Lipid profiles of microdissected lung airways from female mice 2 and 24 hours after naphthalene or control treatment

Conducting airways were microdissected from the lungs of female mice killed 2 or 24 hours after naphthalene or control treatment, each with time-matched controls, and their lipids were profiled. Naphthalene is a combustion product and a component of tobacco smoke. In the lung, cytochrome P450 enzymes in airway club cells convert it into reactive metabolites. These deplete glutathione and injure those cells.

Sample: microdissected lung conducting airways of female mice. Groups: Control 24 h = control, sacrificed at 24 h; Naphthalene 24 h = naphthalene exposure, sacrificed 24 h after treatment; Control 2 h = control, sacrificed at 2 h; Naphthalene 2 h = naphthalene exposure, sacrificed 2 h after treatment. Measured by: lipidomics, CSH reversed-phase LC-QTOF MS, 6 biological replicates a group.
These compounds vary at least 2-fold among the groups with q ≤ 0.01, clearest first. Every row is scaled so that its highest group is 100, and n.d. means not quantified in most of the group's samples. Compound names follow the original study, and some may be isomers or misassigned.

compound	Control 24 h	Naphthalene 24 h	Control 2 h	Naphthalene 2 h
TG 60:12	40	100	38	51
TG 58:11	38	100	36	42
LPC 20:3	75	33	100	36
LPC 18:2	65	47	100	42
TG 58:10	45	100	57	61
BMP 44:12	69	100	43	58
PC 28:0	100	42	66	71
PE 39:6	57	100	63	48

The very polyunsaturated triglycerides TG 60:12, TG 58:11 and TG 58:10 are highest in airways 24 hours after naphthalene. The unsaturated lysophosphatidylcholines LPC 20:3 and LPC 18:2 are highest in the 2-hour controls and lower in both naphthalene groups. Microdissected airways carry surrounding tissue and some blood, so part of the lipid signal need not come from the airway epithelium.